Metabolite profiles of Plasmodium falciparum-infected red blood cells after 5 h exposure to antimalarial drugs

Synchronised trophozoite-stage Plasmodium falciparum 3D7 parasites in cultured human red blood cells were exposed for five hours to 1 µM of one of several compounds, or to the DMSO vehicle, before cell pellets were extracted. The reference drugs act in distinct ways: atovaquone blocks the mitochondrial electron transport chain, chloroquine interferes with haem detoxification in the food vacuole, and dihydroartemisinin is an endoperoxide that causes widespread damage once activated by haem. MMV000073, MMV390482 and MMV397264 inhibit PfATP4, the parasite's plasma-membrane sodium pump. OSM-S-313 is an active antimalarial whose mode of action was under study, and OSM-S-291 is a closely related inactive analogue.

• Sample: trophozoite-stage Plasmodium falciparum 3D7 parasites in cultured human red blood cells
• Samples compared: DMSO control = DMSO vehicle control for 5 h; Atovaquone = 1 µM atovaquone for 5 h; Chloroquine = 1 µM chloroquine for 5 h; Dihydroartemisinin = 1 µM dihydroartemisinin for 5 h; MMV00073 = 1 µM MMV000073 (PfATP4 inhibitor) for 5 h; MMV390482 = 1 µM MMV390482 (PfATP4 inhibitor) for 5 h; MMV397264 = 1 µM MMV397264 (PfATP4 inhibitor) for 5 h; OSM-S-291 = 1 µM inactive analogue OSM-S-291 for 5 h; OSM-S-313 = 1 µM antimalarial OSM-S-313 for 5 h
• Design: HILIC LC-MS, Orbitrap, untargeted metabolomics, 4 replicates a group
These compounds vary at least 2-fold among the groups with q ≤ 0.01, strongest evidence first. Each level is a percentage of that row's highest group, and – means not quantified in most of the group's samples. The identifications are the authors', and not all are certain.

| Metabolite | DMSO control | Atovaquone | Chloroquine | Dihydroartemisinin | MMV00073 | MMV390482 | MMV397264 | OSM-S-291 | OSM-S-313 |
| --- | --- | --- | --- | --- | --- | --- | --- | --- | --- |
| N-Carbamoylaspartic acid | 1 | 100 | <1 | <1 | <1 | <1 | <1 | 1 | <1 |
| Dihydroorotic acid | 1 | 100 | 1 | <1 | <1 | <1 | 1 | 1 | 1 |
| Aspartylproline | 83 | 100 | 41 | 2 | 5 | 6 | 7 | 81 | 7 |
| Ala-Pro | 100 | 81 | 97 | 5 | 5 | 6 | 6 | 89 | 6 |
| Pipecolic acid | 86 | 100 | 36 | 9 | 17 | 16 | 18 | 74 | 19 |
| NG,NG-Dimethylarginine | 11 | 13 | 100 | 10 | 9 | 10 | 10 | 10 | 10 |
| GABA | 33 | 100 | 16 | 12 | 29 | 25 | 30 | 32 | 29 |
| Threonyl-Proline | 86 | 100 | 75 | 9 | 9 | 9 | 11 | 68 | 15 |
| LPS 18:2 | 58 | 37 | 45 | 14 | 77 | 100 | 83 | 52 | 95 |
| Dihydroxyacetone phosphate | 21 | 22 | 14 | 26 | 96 | 59 | 100 | 15 | 68 |
| Dihydrothymidine | 81 | 84 | 100 | 15 | 17 | 32 | 18 | 85 | 15 |
| Sedoheptulose 7-phosphate | 100 | 85 | 73 | 58 | 36 | 30 | 24 | 91 | 24 |
| S-Methyl-5-thio-D-ribose 1-phosphate | 100 | 27 | 34 | 14 | 24 | 15 | 25 | 98 | 18 |
| Lys-Ser | 29 | 26 | 100 | 20 | 19 | 18 | 19 | 27 | 15 |
| UMP | 48 | 16 | 100 | 15 | 37 | 29 | 32 | 44 | 29 |
| Phosphocholine | 41 | 41 | 31 | 100 | 26 | 27 | 24 | 36 | 31 |
| beta-Aspartylglutamic acid | 100 | 91 | 50 | 28 | 37 | 39 | 38 | 82 | 40 |
| 4'-Phosphopantothenic acid | 100 | 71 | 68 | 29 | 46 | 32 | 38 | 87 | 34 |
| 1,2-Dihydroxy-5-(methylthio)pent-1-en-3-one | 100 | 35 | 40 | 17 | 32 | 21 | 31 | 91 | 28 |
| Cytidine | 51 | 29 | 100 | 49 | 77 | 78 | 94 | 50 | 92 |
| Glucosamine 1-phosphate | 81 | 69 | 58 | 35 | 91 | 93 | 100 | 74 | 90 |
| Orotic acid | 91 | 31 | 64 | 38 | 86 | 67 | 90 | 75 | 100 |
| N-Succinylglutamic acid | 100 | 40 | 56 | 37 | 39 | 35 | 40 | 97 | 36 |
| Isethionic acid | 17 | 7 | 7 | 5 | 11 | 100 | 65 | 56 | 11 |
| Glycerol 3-phosphate | 58 | 52 | 44 | 50 | 100 | 76 | 97 | 47 | 81 |
| LPS 20:4 | 77 | 48 | 45 | 29 | 77 | 100 | 85 | 67 | 95 |
| O-Acetylhomoserine | 52 | 25 | 33 | 40 | 30 | 58 | 100 | 46 | 63 |
| CMP | 56 | 41 | 40 | 100 | 38 | 32 | 31 | 56 | 37 |
| Succinic acid | 100 | 76 | 75 | 48 | 66 | 64 | 70 | 99 | 66 |
| Trp-Trp-Ser | 100 | 76 | 38 | 56 | 99 | 20 | 78 | 51 | 76 |
| Acetyl phosphate | 100 | 74 | 65 | 55 | 49 | 40 | 53 | 93 | 46 |
| Ala-Leu-Trp-Arg | 100 | 45 | 26 | 31 | 76 | 17 | 62 | 50 | 42 |
| Erythrose 4-phosphate | 56 | 21 | 30 | 33 | 56 | 63 | 100 | 57 | 72 |
| Arg-Phe-Phe-Arg | 56 | 55 | 47 | 48 | 98 | 83 | 100 | 48 | 81 |
| 2-Hydroxyadenine | 44 | 47 | 100 | 38 | 53 | 54 | 53 | 40 | 55 |
| beta-Aspartylthreonine | 100 | 98 | 48 | 47 | 67 | 53 | 67 | 98 | 65 |
| 3-Phosphoglyceric acid | 61 | 40 | 32 | 40 | 82 | 63 | 100 | 56 | 71 |
| Asp-Cys-Cys-Ser | 100 | 35 | 13 | 22 | 61 | 15 | 55 | 43 | 35 |
| Uric acid | 78 | 33 | 24 | 33 | 83 | 29 | 59 | 100 | 69 |
| gamma-Glutamylcysteine | 53 | 48 | 58 | 40 | 100 | 75 | 88 | 57 | 68 |
| Asp-Thr-Cys-Cys | 100 | 70 | 54 | 37 | 57 | 51 | 72 | 82 | 61 |
| Corydaline | 100 | 61 | 34 | 54 | 82 | 28 | 71 | 64 | 57 |
| Phosphoenolpyruvic acid | 62 | 54 | 44 | 55 | 96 | 78 | 100 | 53 | 80 |
| Cystine | 100 | 61 | 43 | 78 | 95 | 25 | 76 | 52 | 77 |
| UDP-glucuronic acid | 82 | 42 | 36 | 45 | 95 | 59 | 100 | 74 | 65 |
| S-Sulfocysteine | 69 | 52 | 21 | 28 | 66 | 29 | 100 | 75 | 42 |
| Sucrose | 53 | 52 | 50 | 49 | 56 | 100 | 56 | 65 | 50 |
| PC 36:3 | 45 | 50 | 81 | 100 | 96 | 39 | 45 | 96 | 94 |
| Lysine | 100 | 85 | 71 | 58 | 81 | 46 | 79 | 77 | 65 |
| 6-Phosphogluconic acid | 95 | 50 | 40 | 47 | 86 | 62 | 100 | 84 | 69 |
| Thiourocanic acid | 83 | 43 | 57 | 100 | 54 | 28 | 65 | 100 | 81 |
| Morphinone | 100 | 86 | 53 | 78 | 71 | 32 | 74 | 62 | 78 |
| Cassyfiline | 100 | 79 | 60 | 85 | 98 | 44 | 86 | 47 | 89 |
| ATP | 86 | 49 | 42 | 43 | 68 | 67 | 93 | 100 | 61 |
| ADP | 98 | 61 | 58 | 48 | 85 | 65 | 87 | 100 | 69 |
| LPC 16:0 | 97 | 100 | 61 | 85 | 94 | 48 | 68 | 57 | 67 |
| beta-Citrylglutamic acid | 81 | 46 | 51 | 49 | 100 | 64 | 95 | 75 | 72 |
| Fructose 6-phosphate | 72 | 60 | 61 | 56 | 53 | 53 | 100 | 73 | 45 |
| Fructose 1,6-bisphosphate | 81 | 37 | 41 | 40 | 85 | 62 | 100 | 85 | 71 |
| Glutathione disulfide | 71 | 49 | 54 | 59 | 56 | 88 | 100 | 62 | 82 |
| Sulfoacetaldehyde | 100 | 78 | 49 | 68 | 87 | 45 | 85 | 55 | 71 |
| 2,3-Dimethylmaleic acid | 79 | 61 | 41 | 64 | 100 | 56 | 94 | 51 | 79 |
| N-Acetylglucosamine 1,6-bisphosphate | 87 | 53 | 42 | 44 | 84 | 58 | 100 | 85 | 73 |
| 2-C-Methyl-D-erythritol 4-phosphate | 100 | 60 | 39 | 69 | 98 | 38 | 96 | 43 | 78 |
| Asp-Val-Pro-Ser | 84 | 100 | 90 | 70 | 46 | 88 | 78 | 89 | 60 |

N-carbamoyl-aspartate and dihydroorotate are highest with atovaquone, as expected because the parasite's dihydroorotate dehydrogenase depends on the electron transport chain that atovaquone blocks. Proline-containing dipeptides such as Asp-Pro, Ala-Pro and Thr-Pro, which likely come from haemoglobin digestion, are much lower with dihydroartemisinin, the three PfATP4 inhibitors and OSM-S-313, whereas the inactive analogue OSM-S-291 resembles the DMSO control. The extracts contain host red-cell material as well as parasite material, and most identifications are putative assignments based on accurate mass.